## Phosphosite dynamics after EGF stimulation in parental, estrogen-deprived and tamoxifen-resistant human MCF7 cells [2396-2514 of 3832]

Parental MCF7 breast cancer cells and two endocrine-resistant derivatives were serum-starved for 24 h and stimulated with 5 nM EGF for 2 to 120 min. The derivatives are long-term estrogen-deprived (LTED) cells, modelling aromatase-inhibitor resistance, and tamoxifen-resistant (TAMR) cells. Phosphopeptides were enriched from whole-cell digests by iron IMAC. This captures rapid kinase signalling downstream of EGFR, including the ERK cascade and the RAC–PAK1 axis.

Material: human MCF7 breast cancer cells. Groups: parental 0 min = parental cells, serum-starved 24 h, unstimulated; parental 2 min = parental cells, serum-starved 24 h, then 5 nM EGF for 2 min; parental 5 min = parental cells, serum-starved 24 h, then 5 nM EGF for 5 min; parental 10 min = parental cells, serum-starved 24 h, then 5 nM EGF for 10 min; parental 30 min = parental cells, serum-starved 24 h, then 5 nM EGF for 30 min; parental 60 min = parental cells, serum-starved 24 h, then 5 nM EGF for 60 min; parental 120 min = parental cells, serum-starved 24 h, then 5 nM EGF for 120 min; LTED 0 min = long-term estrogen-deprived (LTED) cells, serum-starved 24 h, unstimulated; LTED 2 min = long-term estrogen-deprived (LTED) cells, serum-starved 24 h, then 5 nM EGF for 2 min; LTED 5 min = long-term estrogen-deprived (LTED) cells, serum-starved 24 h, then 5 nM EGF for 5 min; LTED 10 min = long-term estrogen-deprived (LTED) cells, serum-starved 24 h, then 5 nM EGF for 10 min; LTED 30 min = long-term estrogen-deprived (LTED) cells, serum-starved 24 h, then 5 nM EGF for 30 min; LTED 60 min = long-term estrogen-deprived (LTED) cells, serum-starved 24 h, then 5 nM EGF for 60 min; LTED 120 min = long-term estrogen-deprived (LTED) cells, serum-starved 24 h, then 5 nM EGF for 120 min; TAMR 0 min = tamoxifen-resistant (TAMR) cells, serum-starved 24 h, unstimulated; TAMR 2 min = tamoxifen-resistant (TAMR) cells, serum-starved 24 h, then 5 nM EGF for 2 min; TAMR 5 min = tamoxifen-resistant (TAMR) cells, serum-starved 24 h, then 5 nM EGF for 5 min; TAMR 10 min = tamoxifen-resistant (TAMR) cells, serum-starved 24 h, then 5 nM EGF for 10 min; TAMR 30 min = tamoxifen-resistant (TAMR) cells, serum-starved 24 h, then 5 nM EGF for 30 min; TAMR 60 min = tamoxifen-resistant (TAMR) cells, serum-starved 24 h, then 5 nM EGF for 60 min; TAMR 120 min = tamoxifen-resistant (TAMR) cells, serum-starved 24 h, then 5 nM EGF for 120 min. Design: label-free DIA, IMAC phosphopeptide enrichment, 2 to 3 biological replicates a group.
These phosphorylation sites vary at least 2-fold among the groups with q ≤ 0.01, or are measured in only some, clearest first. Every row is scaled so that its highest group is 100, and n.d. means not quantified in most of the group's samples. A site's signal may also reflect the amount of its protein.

gene_name	residue	accession	parental 0 min	parental 2 min	parental 5 min	parental 10 min	parental 30 min	parental 60 min	parental 120 min	LTED 0 min	LTED 2 min	LTED 5 min	LTED 10 min	LTED 30 min	LTED 60 min	LTED 120 min	TAMR 0 min	TAMR 2 min	TAMR 5 min	TAMR 10 min	TAMR 30 min	TAMR 60 min	TAMR 120 min
RRN3	S44	Q9NYV6	32	46	77	92	46	43	48	27	35	61	100	62	64	52	19	31	34	44	31	24	21
DOCK7	S30	Q96N67	73	97	66	66	100	53	58	n.d.	36	24	26	18	33	16	16	8	n.d.	n.d.	n.d.	18	18
LSR	S467	Q86X29	18	52	100	77	27	10	19	15	52	76	61	49	13	19	13	9	12	19	12	12	13
SOD1	S99	P00441	29	n.d.	31	39	29	42	29	100	70	87	62	77	87	68	29	34	n.d.	18	26	27	25
OPTN	S526	Q96CV9	n.d.	n.d.	16	n.d.	34	n.d.	10	n.d.	n.d.	20	49	40	39	34	n.d.	22	54	67	100	91	n.d.
TBX3	S435	O15119	n.d.	n.d.	n.d.	n.d.	n.d.	n.d.	10	22	n.d.	n.d.	11	n.d.	n.d.	n.d.	n.d.	n.d.	100	65	n.d.	n.d.	74
SOX13	S324	Q9UN79	93	70	76	63	79	89	87	100	77	68	62	61	69	75	8	10	17	n.d.	n.d.	7	14
RPLP1	S104	P05386	40	26	26	33	32	37	39	28	29	27	27	27	32	41	81	78	44	71	65	100	68
MIDEAS	T704	Q6PJG2	23	31	31	49	34	20	13	25	18	42	41	53	26	15	69	100	93	74	98	64	42
MAP3K3	S355	Q99759	70	51	76	91	98	100	93	n.d.	n.d.	n.d.	43	76	53	n.d.	15	n.d.	26	45	76	66	55
ZNF318	S501	Q5VUA4	15	17	33	19	13	11	13	n.d.	n.d.	13	20	n.d.	n.d.	10	57	89	27	100	36	22	15
CAMK2D	S330	Q13557	n.d.	n.d.	n.d.	n.d.	n.d.	n.d.	n.d.	45	28	42	n.d.	n.d.	n.d.	35	n.d.	100	76	n.d.	n.d.	6	13
BCL9L	S915	Q86UU0	71	61	55	57	63	65	85	24	20	32	36	21	27	24	31	72	100	68	58	28	26
ARHGAP29	S913	Q52LW3	n.d.	n.d.	n.d.	7	n.d.	n.d.	n.d.	17	29	85	100	93	59	26	n.d.	n.d.	n.d.	n.d.	n.d.	n.d.	n.d.
COG1	S459	Q8WTW3	26	n.d.	47	60	n.d.	n.d.	15	38	31	48	38	38	n.d.	50	15	71	71	100	58	48	41
PKP4	S406	Q99569	46	51	59	64	49	48	45	54	66	59	78	60	70	66	20	100	48	25	26	17	20
PAK2	S141	Q13177	36	41	41	42	43	43	43	52	62	56	69	57	60	61	83	87	100	99	97	96	98
IRF2BPL	S657	Q9H1B7	8	8	8	17	33	10	11	13	35	15	21	33	54	60	39	66	76	53	75	100	72
PNN	S690	Q9H307	23	8	16	17	20	20	42	32	18	26	16	15	34	26	34	60	76	77	100	32	44
CTPS1	S575	P17812	48	47	24	46	24	20	25	15	26	15	28	17	31	18	51	72	73	100	94	67	86
SLC5A6	S608	Q9Y289	100	63	93	77	89	83	77	n.d.	n.d.	n.d.	30	n.d.	29	n.d.	n.d.	n.d.	n.d.	n.d.	n.d.	n.d.	32
PPFIA3	S207	O75145	28	26	30	30	31	31	35	56	52	63	54	65	64	71	60	100	96	78	94	78	76
CUL3	S737	Q13618	100	88	79	86	84	85	92	26	34	31	31	27	32	31	45	42	53	46	44	45	51
SRPRB	S112	Q9Y5M8	38	14	20	35	10	35	11	77	41	93	77	69	100	35	20	19	9	10	9	10	14
NUP42	S347	O15504	32	9	n.d.	10	n.d.	11	15	100	62	97	86	83	86	79	32	54	35	22	36	28	31
TCOF1	S1350	Q13428	57	43	45	46	63	59	46	33	36	35	38	41	41	40	92	96	84	79	90	100	85
LSM11	S15 and/or S21	P83369	62	60	60	51	70	69	58	32	14	30	34	28	21	26	81	100	74	71	57	84	61
JMJD1C	S317	Q15652	30	26	68	100	69	50	42	16	12	26	38	28	23	20	14	35	59	46	32	23	25
NUMA1	S112	Q14980	12	19	18	13	18	13	16	100	68	60	64	74	85	92	29	35	36	44	50	39	62
SYNRG	S752	Q9UMZ2	33	43	47	82	44	19	20	17	n.d.	15	30	25	23	18	81	100	84	67	58	61	49
RAB13	Y5	P51153	59	94	78	76	94	94	100	37	24	38	27	31	24	29	n.d.	n.d.	n.d.	n.d.	n.d.	n.d.	n.d.
RSRC2	S30	Q7L4I2	17	22	21	27	26	17	22	31	27	29	28	25	24	28	100	92	45	83	71	76	74
CDCA7L	S117	Q96GN5	29	n.d.	27	24	23	17	28	76	87	82	73	81	100	92	n.d.	n.d.	n.d.	n.d.	n.d.	n.d.	n.d.
SMG6	S484	Q86US8	15	20	39	71	73	65	40	27	39	55	75	97	84	64	24	48	79	87	100	96	73
RBL1	T332	P28749	41	32	36	48	39	62	79	77	93	72	78	71	94	100	55	31	29	41	46	43	43
SPTBN1	S2341	Q01082	90	100	52	62	84	80	72	25	24	21	26	17	14	16	19	9	16	11	11	8	15
KMT2A	S2201	Q03164	75	70	42	47	69	74	76	71	64	33	30	51	53	91	87	43	32	30	49	65	100
GPRIN1	S737	Q7Z2K8	47	100	39	64	92	59	45	23	n.d.	69	28	49	49	21	n.d.	n.d.	15	11	n.d.	n.d.	n.d.
SPAG9	S1144	O60271	25	24	27	26	n.d.	n.d.	n.d.	23	n.d.	n.d.	22	21	n.d.	24	63	100	69	82	78	77	76
TSC2	S1346	P49815	61	41	55	57	57	74	69	37	n.d.	n.d.	27	38	35	57	81	79	47	88	86	100	97
NEK1	S868	Q96PY6	31	30	44	92	88	64	57	38	34	67	59	100	85	82	16	54	73	54	65	37	35
PHLDB2	S489	Q86SQ0	31	59	67	100	61	56	56	n.d.	n.d.	n.d.	n.d.	n.d.	n.d.	n.d.	9	n.d.	n.d.	n.d.	n.d.	12	n.d.
RALY	S106	Q9UKM9	11	10	25	19	8	9	n.d.	23	27	27	39	39	33	18	11	90	100	57	43	22	12
FRMD5	S375	Q7Z6J6	n.d.	n.d.	n.d.	n.d.	n.d.	11	n.d.	27	28	14	21	30	n.d.	34	61	100	70	49	59	38	71
ZNF394	S12	Q53GI3	32	28	50	76	30	26	31	26	25	82	72	70	59	100	11	14	21	17	14	13	12
SH2B2	S117	O14492	66	90	86	100	80	55	72	43	47	27	28	42	27	34	n.d.	15	n.d.	22	18	13	17
GREB1	S1127	Q4ZG55	7	10	61	95	84	100	39	n.d.	n.d.	n.d.	n.d.	n.d.	n.d.	n.d.	n.d.	n.d.	n.d.	n.d.	n.d.	n.d.	n.d.
RPS5	S142	P46782	56	53	48	50	56	55	66	31	27	26	31	31	31	46	77	83	63	83	69	97	100
LRWD1	S212	Q9UFC0	79	76	73	68	100	74	72	n.d.	n.d.	n.d.	n.d.	n.d.	n.d.	n.d.	79	64	44	51	56	64	47
INO80B	S63	Q9C086	71	61	54	63	60	74	100	53	59	45	56	34	51	54	42	23	21	30	24	18	30
USP54	S603	Q70EL1	11	16	24	65	n.d.	n.d.	n.d.	29	38	67	100	77	65	n.d.	23	28	81	34	36	n.d.	n.d.
AKAP13	S2728	Q12802	87	93	91	88	86	99	100	82	81	76	69	75	81	83	44	22	26	29	36	36	36
ACIN1	S1104	Q9UKV3	n.d.	21	19	33	50	30	n.d.	n.d.	19	n.d.	33	65	70	41	n.d.	n.d.	41	42	94	100	52
OSBPL7	S272	Q9BZF2	49	50	27	46	38	45	52	36	n.d.	25	28	42	31	35	88	95	97	76	86	96	100
EFHD2	S74	Q96C19	71	94	97	71	69	87	88	91	89	100	77	21	57	91	36	34	10	31	24	10	28
MFSD6	T10	Q6ZSS7	53	57	50	52	56	59	54	26	31	28	25	29	30	31	97	63	78	76	89	100	84
SLAIN2	S391	Q9P270	100	62	57	63	55	73	77	58	61	49	35	42	34	42	37	10	22	11	27	34	40
MYO9A	S2425	B2RTY4	73	75	73	87	80	100	78	60	58	55	48	64	60	53	38	37	24	22	24	25	n.d.
DOCK1	S1743	Q14185	18	61	65	24	23	27	24	n.d.	58	64	25	n.d.	24	n.d.	21	95	100	79	62	48	n.d.
YEATS2	S627	Q9ULM3	82	85	76	81	80	100	85	75	86	60	77	82	89	68	51	27	33	37	36	39	36
ASAP1	S910	Q9ULH1	28	n.d.	n.d.	25	20	28	24	99	100	89	56	85	75	50	55	91	40	n.d.	31	n.d.	32
PHF8	S880	Q9UPP1	90	95	100	96	87	89	91	67	50	62	74	74	66	69	38	40	46	47	46	38	39
KDF1	S160	Q8NAX2	29	38	32	29	31	30	26	42	51	41	43	59	56	59	91	100	75	75	79	89	88
SNX24	S116	Q9Y343	79	81	79	67	82	87	100	35	29	34	36	33	32	31	45	41	54	55	43	55	55
HIVEP1	S65	P15822	86	70	75	87	100	87	95	38	48	52	55	59	48	62	48	26	28	57	47	52	50
MTCL1	S1514	Q9Y4B5	30	23	31	39	33	15	26	51	57	50	40	43	87	87	98	94	53	83	88	70	100
SPECC1L	S220	Q69YQ0	39	39	39	39	43	41	35	59	60	59	47	60	53	53	100	92	65	84	79	94	89
AREL1	S337	O15033	62	75	49	43	79	70	79	89	68	49	48	56	74	100	55	39	25	28	46	48	62
TET2	S817	Q6N021	100	93	89	85	75	95	85	74	64	42	64	41	39	52	n.d.	24	41	29	n.d.	n.d.	n.d.
MDC1	S793	Q14676	54	43	42	62	49	41	45	42	36	33	30	31	34	25	80	91	74	96	99	100	77
JADE3	S774	Q92613	90	100	80	86	87	58	98	n.d.	n.d.	69	35	58	9	52	84	59	66	71	n.d.	62	93
GRAMD2B	S221 and/or S225	Q96HH9	n.d.	n.d.	n.d.	24	27	n.d.	15	n.d.	n.d.	n.d.	n.d.	n.d.	n.d.	n.d.	56	64	89	91	100	90	88
NQO1	S82	P15559	8	n.d.	31	57	15	n.d.	n.d.	14	16	49	100	66	75	41	n.d.	9	68	20	n.d.	n.d.	14
ATP2B1	T1165	P20020	13	14	18	9	13	19	24	65	59	61	66	58	53	76	73	100	49	72	90	61	98
LIMCH1	S201	Q9UPQ0	17	n.d.	n.d.	n.d.	n.d.	14	n.d.	62	44	36	31	32	31	34	51	82	54	100	59	48	46
OTUD7B	S100	Q6GQQ9	47	55	37	64	67	100	75	81	73	67	60	60	67	68	50	37	20	20	12	16	29
GPI	S455	P06744	61	64	55	58	60	64	54	50	57	37	40	35	47	53	94	74	87	87	82	100	90
DOP1B	S681	Q9Y3R5	33	36	35	33	35	33	31	92	86	72	88	87	79	100	49	53	45	56	70	53	54
EPB41L2	S715	O43491	n.d.	34	32	29	29	n.d.	n.d.	86	97	94	85	100	90	90	n.d.	17	n.d.	n.d.	n.d.	n.d.	n.d.
MAST3	S146	O60307	67	100	83	81	64	56	64	31	40	52	53	34	37	29	36	23	49	68	55	51	44
ARFGEF3	S1676	Q5TH69	n.d.	n.d.	n.d.	n.d.	n.d.	n.d.	n.d.	53	22	37	n.d.	75	100	97	n.d.	16	n.d.	13	17	n.d.	31
WWC3	S1051	Q9ULE0	15	26	20	27	34	30	40	28	64	54	51	58	57	68	85	90	82	78	90	100	62
WIZ	S1480	O95785	18	49	n.d.	33	17	29	31	69	69	63	98	75	71	86	n.d.	58	94	100	58	51	34
SQSTM1	S170	Q13501	30	35	22	22	25	22	33	62	48	64	77	63	52	61	89	100	100	88	71	65	67
MARVELD2	S116	Q8N4S9	65	100	88	73	84	82	88	32	38	50	50	41	36	35	32	30	35	36	29	25	29
HOXC9	S145	P31274	67	65	86	53	61	70	67	94	94	100	87	76	75	82	n.d.	22	30	n.d.	n.d.	n.d.	28
PLEC	T4030	Q15149	40	26	14	25	20	24	13	30	30	21	26	18	35	15	30	100	73	16	12	8	20
LASP1	S146	Q14847	44	38	38	27	33	38	42	92	86	100	95	77	90	71	46	51	49	52	55	43	42
MPP7	S409	Q5T2T1	23	22	31	23	32	30	30	100	96	93	74	87	89	92	31	23	33	29	28	31	29
CAAP1	T90	Q9H8G2	n.d.	n.d.	n.d.	28	25	n.d.	n.d.	n.d.	n.d.	n.d.	41	65	48	20	n.d.	20	40	46	100	86	33
PRPS1	S180	P60891	n.d.	n.d.	n.d.	n.d.	9	12	n.d.	n.d.	n.d.	n.d.	70	n.d.	42	n.d.	n.d.	100	n.d.	n.d.	49	65	48
ASH1L	S179	Q9NR48	96	81	70	83	87	100	82	21	21	n.d.	17	n.d.	n.d.	n.d.	n.d.	n.d.	22	n.d.	16	n.d.	n.d.
TMPO	S310	P42166	n.d.	17	37	62	n.d.	15	15	15	26	59	100	36	33	23	18	88	84	93	57	26	14
MLPH	S191	Q9BV36	28	42	100	82	44	39	31	19	29	55	60	44	42	26	11	35	59	35	35	22	18
ERBIN	S1286	Q96RT1	62	60	74	55	57	63	59	67	77	100	77	79	76	67	27	22	30	34	32	29	33
DLG5	S1209	Q8TDM6	90	100	100	87	85	93	46	15	19	24	24	23	23	18	n.d.	12	17	n.d.	n.d.	13	n.d.
NTHL1	S63	P78549	n.d.	100	9	12	62	n.d.	n.d.	26	21	26	22	22	18	n.d.	49	63	37	59	57	82	69
PHF2	S458	O75151	24	21	23	26	24	27	22	32	39	48	29	48	32	21	54	89	80	100	78	76	68
NAA10	S186	P41227	63	59	61	52	66	57	65	45	41	44	44	44	40	37	87	88	80	98	95	93	100
CHD3	S597	Q12873	28	15	16	30	31	25	33	37	45	30	37	29	36	34	100	71	66	85	80	91	81
MSH6	S830	P52701	100	88	91	92	84	89	95	86	74	81	78	83	88	92	52	46	45	49	46	50	47
CEBPZ	S629	Q03701	93	90	91	87	100	89	87	59	54	50	51	44	52	54	78	73	63	62	66	59	59
C2CD2L	S466	O14523	19	n.d.	15	n.d.	18	19	n.d.	100	94	57	70	82	50	54	33	35	28	20	27	n.d.	n.d.
TBC1D4	S566	O60343	33	n.d.	47	50	19	n.d.	28	n.d.	n.d.	46	67	37	n.d.	n.d.	61	94	89	100	62	65	53
FRMD6	S542	Q96NE9	n.d.	n.d.	n.d.	n.d.	n.d.	n.d.	n.d.	46	58	77	74	100	63	58	n.d.	17	33	n.d.	19	n.d.	n.d.
PLEKHA6	S591	Q9Y2H5	73	65	65	65	59	60	56	81	100	50	41	7	54	47	28	n.d.	32	31	29	31	n.d.
PLEKHG2	S90	Q9H7P9	65	42	61	58	64	65	80	79	89	59	98	100	78	82	n.d.	n.d.	n.d.	n.d.	n.d.	n.d.	n.d.
ESYT2	S691 and/or S693	A0FGR8	96	94	82	88	100	86	87	44	20	28	28	21	32	35	43	n.d.	38	30	19	17	20
DSN1	S58	Q9H410	67	100	86	93	92	94	44	32	29	36	53	38	61	38	36	43	19	35	21	20	18
FLNA	S2526	P21333	n.d.	n.d.	n.d.	n.d.	n.d.	n.d.	n.d.	19	16	14	13	n.d.	17	n.d.	19	87	100	23	23	14	n.d.
PBRM1	S987	Q86U86	34	29	32	32	34	36	36	24	33	31	22	23	25	28	82	96	65	90	90	100	98
PUM1	S229	Q14671	100	78	90	78	98	95	89	71	49	56	49	56	85	82	39	21	19	54	62	78	78
MISP	S400	Q8IVT2	n.d.	n.d.	40	39	9	n.d.	n.d.	n.d.	22	51	100	81	69	n.d.	n.d.	n.d.	19	47	32	19	n.d.
MAP1B	S1016	P46821	n.d.	n.d.	n.d.	n.d.	n.d.	n.d.	n.d.	93	70	81	100	83	94	87	n.d.	24	n.d.	13	n.d.	n.d.	n.d.
CTU2	S435	Q2VPK5	54	100	73	55	52	59	97	21	24	28	42	30	33	18	n.d.	n.d.	13	44	13	16	20
PRKAR1A	S77	P10644	42	38	48	55	56	58	60	70	67	68	71	86	89	100	26	9	68	24	59	71	71
ARHGEF26	S80	Q96DR7	91	90	100	92	92	87	84	41	45	59	65	53	45	48	40	12	20	42	42	45	47
VCL	S809	P18206	16	n.d.	n.d.	n.d.	n.d.	n.d.	n.d.	n.d.	n.d.	n.d.	n.d.	n.d.	n.d.	n.d.	87	60	60	100	74	85	66
PCBP2	S189	Q15366	80	100	74	39	53	74	69	77	61	70	77	48	64	74	42	16	23	38	34	34	36